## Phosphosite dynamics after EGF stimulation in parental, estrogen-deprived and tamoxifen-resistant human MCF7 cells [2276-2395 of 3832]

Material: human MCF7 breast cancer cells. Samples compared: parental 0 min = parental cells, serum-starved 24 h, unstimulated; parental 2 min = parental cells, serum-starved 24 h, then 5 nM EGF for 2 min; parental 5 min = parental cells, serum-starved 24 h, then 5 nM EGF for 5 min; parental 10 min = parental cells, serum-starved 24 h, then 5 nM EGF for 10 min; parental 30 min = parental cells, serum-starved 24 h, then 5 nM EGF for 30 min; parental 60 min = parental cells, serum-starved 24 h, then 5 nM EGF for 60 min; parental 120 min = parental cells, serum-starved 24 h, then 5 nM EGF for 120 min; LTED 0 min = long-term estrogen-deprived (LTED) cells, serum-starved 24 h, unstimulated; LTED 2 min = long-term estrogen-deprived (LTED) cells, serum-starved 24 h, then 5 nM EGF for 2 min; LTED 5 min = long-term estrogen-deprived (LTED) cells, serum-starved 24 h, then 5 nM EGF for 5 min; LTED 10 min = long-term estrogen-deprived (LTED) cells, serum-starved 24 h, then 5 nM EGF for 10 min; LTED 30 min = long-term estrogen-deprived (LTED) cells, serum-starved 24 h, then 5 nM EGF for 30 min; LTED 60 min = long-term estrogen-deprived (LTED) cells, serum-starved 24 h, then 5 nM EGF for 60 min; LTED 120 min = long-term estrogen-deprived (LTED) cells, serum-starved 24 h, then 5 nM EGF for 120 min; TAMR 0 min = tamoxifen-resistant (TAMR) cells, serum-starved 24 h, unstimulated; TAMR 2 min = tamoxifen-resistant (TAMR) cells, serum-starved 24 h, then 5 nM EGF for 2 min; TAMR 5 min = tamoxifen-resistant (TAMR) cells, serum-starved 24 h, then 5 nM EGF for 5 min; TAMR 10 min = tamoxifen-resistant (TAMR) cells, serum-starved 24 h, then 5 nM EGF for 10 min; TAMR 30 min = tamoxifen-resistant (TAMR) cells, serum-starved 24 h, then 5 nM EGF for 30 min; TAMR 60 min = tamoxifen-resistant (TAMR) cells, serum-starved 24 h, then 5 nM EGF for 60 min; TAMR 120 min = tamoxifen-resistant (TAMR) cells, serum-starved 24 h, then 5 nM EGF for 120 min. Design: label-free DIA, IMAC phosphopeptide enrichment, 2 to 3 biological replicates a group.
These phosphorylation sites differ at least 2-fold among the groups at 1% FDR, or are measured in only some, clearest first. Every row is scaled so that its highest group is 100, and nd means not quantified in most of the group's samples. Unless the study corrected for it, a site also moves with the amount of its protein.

| symbol | residue | protein id | parental 0 min | parental 2 min | parental 5 min | parental 10 min | parental 30 min | parental 60 min | parental 120 min | LTED 0 min | LTED 2 min | LTED 5 min | LTED 10 min | LTED 30 min | LTED 60 min | LTED 120 min | TAMR 0 min | TAMR 2 min | TAMR 5 min | TAMR 10 min | TAMR 30 min | TAMR 60 min | TAMR 120 min |
| --- | --- | --- | --- | --- | --- | --- | --- | --- | --- | --- | --- | --- | --- | --- | --- | --- | --- | --- | --- | --- | --- | --- | --- |
| LIG1 | S51 | P18858 | 80 | 93 | 72 | 70 | 76 | 82 | 99 | 100 | 96 | 80 | 93 | 98 | 95 | 98 | 57 | 36 | 34 | 47 | 42 | 45 | 41 |
| ZNF354A | T185 | O60765 | 79 | 100 | 88 | 89 | 91 | 93 | 80 | 31 | 32 | 20 | 32 | 25 | 27 | 26 | 69 | 65 | 60 | 79 | 70 | 55 | 56 |
| NCOR2 | S1479 | Q9Y618 | 84 | 92 | 82 | 73 | 72 | 81 | 100 | 40 | 39 | nd | 28 | 42 | 36 | 38 | 47 | 40 | 43 | 42 | nd | 33 | 51 |
| USP32 | S1588 | Q8NFA0 | 93 | 100 | 87 | 85 | 94 | 95 | 95 | 45 | 44 | 44 | 45 | 41 | 44 | 43 | 70 | 55 | 56 | 63 | 65 | 70 | 68 |
| EAF1 | S21 | Q96JC9 | 87 | 71 | 73 | 64 | 68 | 71 | 68 | 100 | 81 | 73 | 58 | 74 | 84 | 87 | 46 | 17 | 27 | nd | nd | nd | nd |
| H1-0 | T153 | P07305 | 12 | nd | 19 | nd | nd | 20 | 41 | 62 | 90 | 28 | 63 | 47 | 100 | 99 | nd | 10 | 21 | nd | nd | nd | 6 |
| CPD | T1370 | O75976 | 57 | 80 | 83 | 85 | 81 | 83 | 74 | 34 | 22 | 20 | 25 | 30 | 27 | 31 | 86 | 100 | 85 | 53 | 69 | 74 | 78 |
| PPT1 | S214 and/or Y215 | P50897 | 8 | nd | 10 | nd | nd | nd | nd | nd | nd | nd | nd | nd | nd | nd | 100 | 95 | 35 | 92 | 57 | 36 | 82 |
| ARID4B | S666 | Q4LE39 | nd | 20 | 13 | 20 | nd | nd | nd | nd | nd | 23 | 52 | nd | nd | nd | nd | 77 | 100 | 91 | 25 | 16 | nd |
| STK10 | T952 | O94804 | 22 | 39 | 100 | 77 | 21 | 25 | 26 | 17 | 47 | 66 | 78 | 41 | 38 | 20 | 8 | 22 | 71 | 67 | 28 | 21 | 15 |
| HSP90B1 | S306 | P14625 | 61 | 56 | 47 | 49 | 50 | 46 | 43 | 26 | 25 | 21 | 21 | 16 | 21 | 25 | 100 | 91 | 70 | 87 | 85 | 95 | 94 |
| SH3BP1 | S544 | Q9Y3L3 | 91 | 100 | 94 | 82 | 89 | 95 | 89 | 46 | 44 | 44 | 46 | 45 | 45 | 55 | 60 | 42 | 47 | 56 | 55 | 59 | 61 |
| BMP2K | S1076 | Q9NSY1 | 100 | 67 | 82 | 71 | 83 | 97 | 88 | 56 | 58 | 58 | 47 | 67 | 66 | 59 | 33 | 29 | 25 | 21 | 24 | 27 | 23 |
| BBX | S704 | Q8WY36 | 39 | 35 | 24 | 29 | 36 | 47 | 37 | 52 | 44 | 54 | 100 | 39 | 52 | 64 | 10 | nd | 14 | nd | nd | nd | nd |
| GTF3C1 | S1865 | Q12789 | 79 | 64 | 86 | 100 | 66 | 66 | 56 | 35 | 38 | 51 | 64 | 41 | 42 | 40 | 34 | 45 | 58 | 70 | 56 | 45 | 39 |
| NF1 | S2460 | P21359 | 17 | 23 | 25 | 20 | 19 | 19 | 17 | 80 | 70 | 100 | 95 | 66 | 94 | 89 | 50 | 97 | 62 | 65 | 84 | 39 | 61 |
| MDC1 | S882 | Q14676 | 39 | 29 | 42 | 27 | 41 | 43 | 40 | 25 | nd | 19 | 30 | 15 | 37 | 33 | 69 | 82 | 91 | 56 | 94 | 100 | 81 |
| CORO7 | S915 | P57737 | 31 | 24 | 23 | 30 | 29 | 29 | 23 | 35 | 30 | 28 | 23 | 25 | 25 | 24 | 27 | 100 | 93 | 28 | 27 | 23 | 24 |
| PLEKHH3 | S76 | Q7Z736 | nd | nd | 88 | 79 | nd | nd | nd | nd | nd | 70 | 89 | 31 | 8 | nd | nd | 65 | 100 | 96 | 48 | 16 | nd |
| BSDC1 | S387 | Q9NW68 | 42 | 35 | 42 | 69 | 69 | 59 | 46 | 14 | 14 | 39 | 45 | 73 | 37 | 19 | 25 | 72 | 76 | 96 | 100 | 95 | 80 |
| TBX3 | S409 | O15119 | nd | 15 | 12 | 20 | 14 | 14 | 10 | 11 | nd | nd | 13 | nd | 8 | 12 | 57 | 57 | 100 | 58 | 51 | 60 | 78 |
| GIT2 | S614 | Q14161 | nd | nd | nd | 10 | nd | nd | nd | 21 | 37 | 100 | 32 | 21 | 26 | 20 | nd | 51 | 69 | 22 | 24 | nd | 21 |
| SMC3 | S1067 | Q9UQE7 | 24 | 44 | 22 | 15 | 9 | 25 | nd | 46 | 22 | 86 | 38 | 63 | 54 | 46 | 100 | 84 | 97 | nd | 71 | 75 | 28 |
| CLN6 | S31 | Q9NWW5 | 44 | 33 | 51 | 52 | 39 | 40 | 51 | 24 | 24 | 29 | 37 | 39 | 29 | 18 | 51 | 70 | 90 | 100 | 79 | 53 | 51 |
| EPB41 | S674 | P11171 | 82 | 82 | 73 | 75 | 93 | 88 | 100 | 68 | 59 | 54 | 56 | 51 | 59 | 79 | 45 | 24 | 19 | 27 | 32 | 43 | 52 |
| ZNF608 | T1318 | Q9ULD9 | 70 | 93 | 100 | 60 | 85 | 99 | 78 | 17 | nd | nd | 15 | nd | nd | 20 | nd | nd | nd | nd | nd | nd | nd |
| EXOC4 | S226 | Q96A65 | nd | nd | nd | nd | nd | nd | nd | 21 | nd | nd | nd | 20 | 21 | nd | 100 | 26 | 6 | 68 | 66 | 95 | 80 |
| PRKCE | T710 | Q02156 | 84 | 87 | 95 | 95 | 79 | 89 | 100 | 32 | 33 | 35 | 27 | 31 | 27 | 40 | 31 | 23 | 21 | 27 | 24 | 24 | 29 |
| SLC1A5 | S9 | Q15758 | 32 | 32 | 27 | 34 | 31 | 26 | 23 | 77 | 73 | 69 | 83 | 85 | 89 | 87 | 82 | 75 | 100 | 73 | 76 | 85 | 83 |
| TFAP4 | S124 | Q01664 | 100 | 90 | 36 | 44 | 87 | 71 | 89 | 58 | 47 | 21 | 56 | 63 | 57 | 61 | 21 | 19 | 26 | 17 | 20 | 19 | 18 |
| PABIR1 | S76 | Q96E09 | 70 | 69 | 81 | 94 | 69 | 70 | 67 | 37 | 40 | 47 | 47 | 45 | 34 | 38 | 86 | 100 | 84 | 95 | 84 | 86 | 73 |
| FZD6 | S620 | O60353 | 83 | 96 | 91 | 92 | 96 | 68 | 100 | 14 | 33 | 34 | 29 | 13 | nd | nd | 23 | 14 | 24 | 33 | 16 | 20 | 17 |
| ADGRG6 | S1189 | Q86SQ4 | 33 | 35 | 20 | 8 | 8 | 23 | 12 | 31 | 47 | 59 | 54 | 43 | 38 | 43 | 64 | 97 | 100 | 71 | 67 | 54 | 51 |
| AFDN | S1238 | P55196 | 11 | nd | nd | 10 | 10 | 12 | 10 | 15 | nd | nd | 17 | nd | 14 | 17 | 55 | 55 | 54 | 42 | 76 | 100 | 70 |
| ARFGAP3 | S143 | Q9NP61 | 12 | 28 | 81 | 96 | 46 | 30 | 23 | 26 | 32 | 67 | 54 | 60 | 45 | 26 | 25 | 44 | 92 | 100 | 77 | 45 | 37 |
| INF2 | S351 | Q27J81 | 54 | nd | 60 | 100 | 65 | 82 | 83 | nd | nd | nd | nd | nd | nd | 10 | nd | 8 | nd | nd | nd | nd | nd |
| OGFR | S315 | Q9NZT2 | 79 | 75 | 71 | 69 | 75 | 69 | 81 | 41 | 38 | 38 | 38 | 38 | 36 | 38 | 100 | 92 | 72 | 79 | 76 | 81 | 80 |
| PPFIA1 | S666 | Q13136 | 40 | 54 | 54 | 46 | 55 | 48 | 47 | 67 | 73 | 76 | 59 | 75 | 72 | 62 | 100 | 78 | 80 | 75 | 90 | 89 | 98 |
| ARHGEF2 | T679 | Q92974 | nd | nd | nd | 60 | 14 | nd | nd | nd | nd | 33 | 14 | 99 | nd | nd | 18 | 53 | 31 | 100 | 37 | 37 | 24 |
| UBAP2L | S609 | Q14157 | 100 | 91 | 76 | 85 | 90 | 80 | 89 | 36 | 29 | 30 | 29 | 31 | 30 | 33 | 56 | 52 | 49 | 31 | 27 | 32 | 39 |
| STARD13 | S389 | Q9Y3M8 | 96 | 97 | 90 | 96 | 99 | 100 | 87 | 41 | 38 | 32 | 36 | 35 | 43 | 41 | 59 | 22 | 20 | 34 | 46 | 49 | 56 |
| ATG2B | S255 | Q96BY7 | 43 | 12 | 46 | 74 | 73 | 59 | 61 | 64 | nd | 71 | 94 | 99 | 100 | 56 | 25 | 53 | 76 | 81 | 88 | 64 | 69 |
| PKD2 | S166 | Q13563 | 30 | 41 | 53 | 52 | 33 | 29 | 29 | 51 | 45 | 63 | 100 | 68 | 60 | 50 | 17 | 25 | 45 | 28 | 30 | 19 | 16 |
| ABL1 | S569 | P00519 | 87 | 100 | 72 | 91 | 89 | 75 | 71 | 71 | 70 | 43 | 52 | 52 | 55 | 66 | 71 | 13 | 12 | 34 | 49 | 66 | 71 |
| N4BP2 | S1325 | Q86UW6 | 26 | nd | nd | 38 | 33 | 31 | 46 | 88 | 82 | 75 | 61 | 61 | 88 | 100 | 11 | 32 | 11 | nd | 12 | nd | 19 |
| GMIP | S919 | Q9P107 | 72 | 62 | 68 | 100 | 84 | 95 | 57 | 26 | 28 | 11 | 30 | 25 | 22 | 16 | nd | nd | nd | nd | nd | nd | nd |
| SGSM3 | S406 | Q96HU1 | 39 | nd | 26 | nd | 40 | 35 | 37 | 89 | 81 | 69 | 61 | 63 | 63 | 100 | 51 | 63 | 58 | 59 | 42 | 52 | 60 |
| RANBP2 | S2804 | P49792 | nd | 14 | nd | nd | nd | nd | nd | 15 | 16 | 14 | 17 | 19 | 14 | nd | 100 | 24 | 69 | 71 | 71 | 66 | 43 |
| FAM117A | S355 | Q9C073 | 15 | nd | 57 | 100 | nd | 26 | nd | 26 | nd | 66 | nd | 86 | 88 | nd | nd | nd | nd | nd | 48 | 38 | nd |
| RACGAP1 | T342 | Q9H0H5 | 34 | 34 | 34 | 26 | 30 | 35 | 41 | 100 | 90 | 91 | 83 | 87 | 87 | 80 | 33 | 38 | 34 | 33 | 28 | 28 | 25 |
| NVL | S191 | O15381 | nd | nd | nd | 18 | 14 | nd | 18 | 100 | 87 | 93 | 74 | 76 | 72 | 76 | nd | 20 | nd | nd | nd | nd | nd |
| DYNC1H1 | S4368 | Q14204 | 20 | 21 | 29 | 40 | 43 | 45 | 44 | 36 | 34 | 42 | 55 | 79 | 82 | 93 | 21 | 36 | 45 | 55 | 85 | 100 | 83 |
| ZNF362 | S404 | Q5T0B9 | 81 | 68 | 58 | 72 | 91 | 68 | 73 | 82 | 93 | 77 | 99 | 75 | 77 | 100 | 40 | 33 | 37 | 34 | 39 | 32 | 31 |
| WASHC2A | S288 | Q641Q2 | nd | nd | 17 | nd | 17 | nd | nd | 22 | nd | 49 | 67 | 63 | 32 | 25 | nd | 39 | 41 | 78 | 100 | 85 | 39 |
| AGO2 | S387 | Q9UKV8 | 49 | 46 | 41 | 44 | 39 | 45 | 48 | 43 | 40 | 44 | nd | 40 | 33 | 34 | 100 | 90 | 85 | 85 | 91 | 90 | 95 |
| TGOLN2 | S224 | O43493 | nd | nd | nd | nd | nd | nd | nd | 81 | 96 | 89 | 92 | 82 | 100 | 88 | 71 | 57 | 58 | 44 | 59 | 50 | 60 |
| PAK4 | T207 | O96013 | 22 | 24 | 22 | 25 | 26 | 26 | 27 | 81 | 77 | 71 | 73 | 75 | 83 | 100 | 41 | 37 | 50 | 35 | 51 | 52 | 61 |
| SRPK2 | S494 | P78362 | nd | nd | 40 | 50 | nd | nd | nd | 22 | nd | 59 | 100 | 44 | 38 | 22 | nd | 66 | 78 | 88 | 31 | nd | 20 |
| ATOX1 | S47 | O00244 | 24 | 26 | 24 | 28 | 23 | 36 | 20 | 47 | 70 | 50 | 51 | 65 | 46 | 60 | 46 | 62 | 55 | 93 | 59 | 86 | 100 |
| FRMD3 | S429 | A2A2Y4 | 32 | nd | 27 | 22 | nd | nd | nd | nd | nd | nd | nd | nd | nd | nd | 88 | 99 | 79 | 84 | 90 | 87 | 100 |
| ACIN1 | S132 | Q9UKV3 | 24 | 41 | 37 | 27 | 11 | 10 | 23 | 59 | 89 | 79 | 84 | 34 | 27 | 48 | 60 | 28 | 38 | 100 | 32 | 33 | 43 |
| DIDO1 | S1456 | Q9BTC0 | 25 | 22 | 31 | 55 | 44 | 30 | 20 | 21 | 23 | 49 | 70 | 68 | 57 | 28 | 29 | 51 | 100 | 93 | 92 | 66 | 41 |
| LBR | T118 | Q14739 | 17 | 7 | 22 | 14 | nd | 32 | 22 | 66 | 97 | 100 | 100 | 91 | 74 | 69 | 51 | 87 | 57 | 66 | 31 | 36 | 21 |
| MAP2 | S1534 | P11137 | nd | nd | nd | nd | nd | nd | nd | 89 | 100 | 89 | 84 | 81 | 84 | 87 | 39 | 30 | 22 | 35 | 32 | 31 | 28 |
| UPF2 | T1088 | Q9HAU5 | 63 | 59 | 53 | 72 | 60 | 44 | 65 | 38 | 36 | 31 | 29 | 34 | 33 | 28 | 75 | 100 | 93 | 100 | 81 | 77 | 89 |
| TALDO1 | S237 | P37837 | 44 | 45 | 41 | 34 | 40 | 40 | 42 | 50 | 49 | 48 | 34 | 47 | 48 | 51 | 86 | 81 | 78 | 93 | 85 | 94 | 100 |
| MKI67 | T1315 | P46013 | 12 | 15 | 14 | 10 | 11 | 21 | 14 | 37 | 44 | 45 | 62 | 44 | 49 | 53 | 48 | 100 | 58 | 76 | 37 | 42 | 37 |
| PARP12 | S263 | Q9H0J9 | 62 | 68 | 57 | 50 | nd | nd | 54 | 28 | nd | 27 | nd | 26 | 32 | nd | 74 | 57 | 52 | 93 | 95 | 96 | 100 |
| SNX5 | S22 | Q9Y5X3 | 53 | 65 | 89 | 82 | 60 | 49 | 37 | 7 | 15 | 23 | 23 | 24 | 8 | 8 | 16 | 50 | 27 | 100 | 63 | 29 | 11 |
| TRIP13 | S291 | Q15645 | nd | 20 | 27 | 30 | 17 | 27 | nd | 82 | 85 | 90 | 90 | 62 | 79 | 81 | 98 | 100 | 59 | 73 | 76 | 90 | 70 |
| PNN | S96 | Q9H307 | 15 | 22 | 26 | 47 | 50 | 35 | 35 | 28 | 25 | 39 | 52 | 70 | 55 | 53 | 28 | 73 | 77 | 83 | 100 | 83 | 59 |
| ZFHX3 | S2795 | Q15911 | 49 | 52 | 42 | 51 | 45 | 49 | 47 | 85 | 90 | 85 | 94 | 100 | 96 | 91 | 47 | 41 | 53 | 47 | 59 | 67 | 61 |
| BRSK2 | S489 | Q8IWQ3 | 55 | 56 | 49 | 50 | 58 | 64 | 58 | 39 | 50 | 50 | 46 | 56 | 52 | 57 | 100 | 56 | 20 | 49 | 64 | 85 | 95 |
| TBC1D10B | T152 | Q4KMP7 | 97 | 100 | 80 | 81 | 93 | 93 | 83 | 89 | 92 | 74 | 63 | 25 | 58 | 67 | 20 | 9 | nd | nd | nd | 15 | nd |
| MCM3AP | S538 | O60318 | 100 | 62 | 81 | 69 | 59 | 62 | 88 | 74 | 55 | 54 | 89 | 37 | 42 | 62 | 50 | 32 | 50 | 38 | 28 | 25 | 25 |
| DNAJC7 | S449 | Q99615 | nd | 38 | 29 | 39 | 62 | 69 | 42 | 45 | 43 | 44 | 52 | 64 | 100 | 96 | 19 | 27 | 28 | 28 | 63 | 50 | 37 |
| PTBP1 | S459 | P26599 | 15 | 56 | 93 | 14 | 11 | nd | 12 | 31 | 58 | 11 | 22 | 12 | 20 | 24 | 83 | 87 | 100 | 61 | 64 | 79 | 69 |
| LYAR | S276 | Q9NX58 | 14 | 17 | 26 | 42 | 31 | 34 | 32 | 17 | 21 | 30 | 47 | 54 | 50 | 33 | 22 | 34 | 100 | 50 | 63 | 34 | 18 |
| AKAP13 | S983 | Q12802 | 100 | 94 | nd | 78 | 60 | 79 | 69 | 80 | 83 | 71 | 72 | 71 | 80 | 80 | 15 | nd | nd | nd | 20 | 15 | 16 |
| FOXA1 | S307 | P55317 | 42 | 44 | 40 | 41 | 34 | 46 | 43 | 89 | 99 | 100 | 93 | 86 | 80 | 87 | 27 | 34 | 58 | 30 | 33 | 31 | 34 |
| PRPF38B | S527 | Q5VTL8 | 42 | 40 | 37 | 38 | 43 | 37 | 40 | 28 | 25 | 27 | 28 | 30 | 25 | 24 | 80 | 85 | 70 | 86 | 93 | 100 | 82 |
| BRIP1 | S1001 | Q9BX63 | 32 | 37 | 52 | 47 | 32 | 35 | 33 | 68 | 90 | 100 | 92 | 75 | 81 | 72 | 34 | 74 | 76 | 79 | 56 | 39 | nd |
| JUP | S665 | P14923 | 45 | 47 | 49 | 44 | 40 | 30 | 38 | 85 | 78 | 76 | 73 | 76 | 77 | 64 | 62 | 97 | 100 | 77 | 67 | 72 | 76 |
| CBARP | S528 | Q8N350 | 50 | 46 | 42 | 39 | 36 | 41 | 44 | 81 | 72 | 60 | 66 | 65 | 75 | 100 | 37 | 19 | 18 | 27 | 23 | 39 | 35 |
| CPEB2 | S89 and/or S92 | Q7Z5Q1 | 76 | 81 | 96 | 82 | 89 | 91 | 95 | 66 | 58 | 69 | 100 | 84 | 78 | 89 | nd | 13 | nd | nd | nd | nd | 8 |
| CAST | S373 | P20810 | 94 | 82 | 82 | 87 | 100 | 91 | 79 | 47 | 40 | 43 | 39 | 29 | 44 | 50 | 68 | 78 | 56 | 63 | 66 | 73 | 58 |
| CCP110 | S400 | O43303 | 100 | 92 | 83 | 71 | 84 | 89 | 91 | 88 | 83 | 65 | 56 | 70 | 79 | 96 | 39 | 20 | 29 | 35 | 41 | 38 | 36 |
| BRF1 | S450 | Q92994 | 39 | 42 | 44 | 31 | 43 | 50 | 46 | 77 | 92 | 98 | 85 | 95 | 100 | 92 | 39 | 31 | 45 | 23 | nd | 40 | 31 |
| CIC | S1648 | Q96RK0 | 15 | 14 | 66 | 69 | nd | nd | nd | nd | 20 | 64 | 77 | 29 | nd | 7 | nd | 65 | 100 | 32 | 25 | nd | nd |
| ZZEF1 | S1537 and/or S1540 | O43149 | nd | 11 | 35 | 12 | 18 | 12 | 9 | nd | nd | 8 | 13 | 12 | 15 | 7 | 17 | 65 | 100 | 73 | 54 | 41 | 17 |
| MLPH | S337 | Q9BV36 | 27 | 50 | 83 | 100 | 55 | 44 | 36 | 15 | 21 | 41 | 47 | 36 | 41 | 30 | 9 | 21 | 63 | 28 | 36 | 23 | 23 |
| NHSL3 | S862 | Q9P206 | 74 | 94 | 72 | 71 | 87 | 80 | 73 | 79 | 100 | 82 | 87 | 73 | 84 | 93 | 36 | 8 | 13 | 27 | 43 | 54 | 59 |
| EXD2 | S407 | Q9NVH0 | 95 | 64 | 80 | 79 | 100 | 86 | 60 | 57 | 63 | 72 | 70 | 94 | 52 | 88 | 15 | 26 | 30 | 21 | 17 | 18 | 28 |
| CCDC88C | S1806 | Q9P219 | 14 | 13 | 17 | 12 | 14 | 20 | 22 | 99 | 78 | 79 | 69 | 84 | 100 | 76 | 25 | 41 | 13 | 17 | 18 | 18 | 18 |
| TACC3 | S71 | Q9Y6A5 | 20 | 26 | 44 | 61 | 27 | 23 | 19 | 48 | 54 | 88 | 100 | 70 | 72 | 48 | 23 | 25 | 32 | 35 | 18 | 19 | 16 |
| SNX12 | S73 | Q9UMY4 | 35 | 35 | 33 | 33 | 37 | 35 | 33 | 99 | 97 | 96 | 92 | 95 | 89 | 100 | 84 | 74 | 64 | 76 | 76 | 88 | 83 |
| PLEKHA6 | Y492 | Q9Y2H5 | 71 | 74 | 84 | 100 | 76 | 55 | 54 | 51 | 42 | 36 | 15 | 47 | 54 | 42 | 15 | nd | nd | nd | nd | nd | nd |
| PDHA1 | S293 | P08559 | 83 | 100 | 85 | 88 | 95 | 86 | 84 | 63 | 60 | 62 | 61 | 60 | 58 | 59 | 43 | 37 | 42 | 36 | 33 | 38 | 39 |
| RPL29 | S158 | P47914 | 13 | 7 | nd | 11 | 22 | 42 | 92 | 45 | 36 | 38 | 31 | 31 | 75 | 100 | 36 | 40 | 33 | 35 | 53 | 36 | 64 |
| SVIL | S968 | O95425 | 41 | 25 | 19 | 23 | 23 | 29 | 28 | 87 | 55 | 43 | 34 | 44 | 41 | 57 | 43 | 100 | 77 | 26 | 29 | 25 | 25 |
| MICALL2 | S649 | Q8IY33 | 28 | 13 | nd | 13 | nd | 27 | 23 | 100 | nd | 51 | 35 | 62 | nd | 24 | nd | nd | nd | nd | 9 | nd | nd |
| TAF6 | S634 | P49848 | nd | nd | nd | nd | nd | nd | nd | nd | nd | 84 | nd | 100 | nd | nd | nd | 6 | 12 | 7 | nd | nd | nd |
| SHTN1 | T487 | A0MZ66 | 17 | 28 | 47 | 93 | 73 | 43 | 19 | 15 | 14 | 32 | 64 | 83 | 71 | 39 | 12 | 17 | 62 | 61 | 100 | 75 | 37 |
| TASOR2 | S444 | Q5VWN6 | 79 | 69 | 92 | 82 | 87 | 79 | 100 | 41 | 54 | 52 | 45 | 51 | 49 | 47 | 35 | 27 | 23 | 35 | 37 | 37 | 42 |
| NSD1 | S2471 | Q96L73 | 99 | 100 | 91 | 94 | 91 | 97 | 91 | 56 | 57 | 51 | 48 | 36 | 44 | 45 | 54 | 49 | 57 | 50 | 41 | 43 | 50 |
| MELK | S356 | Q14680 | 97 | 93 | 91 | 90 | 100 | 99 | 96 | 92 | 88 | 61 | 72 | 77 | 71 | 84 | 82 | 32 | 30 | 50 | 53 | 66 | 65 |
| PRKCD | S645 | Q05655 | 45 | 45 | 40 | 39 | 44 | 43 | 43 | 88 | 86 | 85 | 81 | 82 | 67 | 93 | 100 | 88 | 86 | 88 | 95 | 99 | 97 |
| ATR | S435 | Q13535 | 40 | 38 | 54 | 70 | 43 | 32 | 40 | 24 | 16 | 52 | 55 | 52 | 47 | 28 | 37 | 60 | 100 | 96 | 80 | 64 | 47 |
| SAMD4A | S420 | Q9UPU9 | nd | nd | nd | nd | nd | nd | nd | 23 | 21 | 20 | nd | 11 | nd | 20 | 100 | 66 | 84 | 98 | 92 | 98 | 95 |
| PHACTR4 | S628 | Q8IZ21 | 36 | 40 | 39 | 39 | 40 | 42 | 35 | 62 | 75 | 63 | 52 | 61 | 58 | 57 | 63 | 94 | 100 | 57 | 59 | 63 | 63 |
| EFTUD2 | S944 | Q15029 | 31 | nd | 26 | nd | nd | 28 | 24 | 75 | 70 | 87 | 71 | 82 | 88 | 99 | 79 | 66 | 58 | 59 | 78 | 100 | 78 |
| RAPH1 | S853 and/or S856 | Q70E73 | nd | nd | 6 | 20 | nd | nd | nd | nd | nd | 47 | 100 | 41 | 31 | 8 | nd | nd | 16 | nd | nd | nd | nd |
| CHAMP1 | S627 | Q96JM3 | 42 | 42 | 39 | 39 | 43 | 44 | 44 | 42 | 43 | 43 | 38 | 45 | 49 | 54 | 89 | 72 | 84 | 80 | 92 | 97 | 100 |
| KIF23 | S160 | Q02241 | 50 | 42 | 32 | 33 | 34 | 31 | 27 | 100 | 69 | 79 | 69 | 89 | 69 | 62 | 61 | 56 | 54 | 60 | 55 | 52 | 56 |
| ERF | T3 | P50548 | nd | 36 | 100 | 20 | nd | nd | nd | nd | 72 | 18 | 35 | 13 | 20 | 15 | 15 | 57 | 97 | 35 | 10 | nd | 16 |
| SYAP1 | S86 | Q96A49 | 65 | 100 | 96 | 92 | 100 | 77 | 59 | 24 | 36 | 34 | 46 | 42 | 46 | 33 | 45 | 43 | 45 | 44 | 59 | 41 | 33 |
| ZFPM1 | S901 | Q8IX07 | 69 | 62 | 57 | 59 | 60 | 58 | 64 | 89 | 100 | 84 | 99 | 87 | 77 | 92 | 23 | 29 | 33 | 34 | 24 | 31 | 41 |
| C2CD4C | S273 | Q8TF44 | 24 | 14 | 11 | 22 | 40 | 35 | 46 | 76 | 19 | 33 | 50 | 62 | 49 | 100 | nd | nd | nd | nd | nd | nd | nd |
| KRT19 | S72 | P08727 | nd | 100 | nd | 64 | nd | nd | 67 | nd | 43 | 38 | nd | 34 | 29 | 28 | nd | 22 | 15 | 18 | 17 | 17 | 15 |
| OSBPL1A | S499 | Q9BXW6 | 64 | 81 | 80 | 89 | 93 | 100 | 89 | 49 | 51 | 52 | 39 | 70 | 54 | 70 | 29 | 28 | 31 | 31 | 31 | 18 | 28 |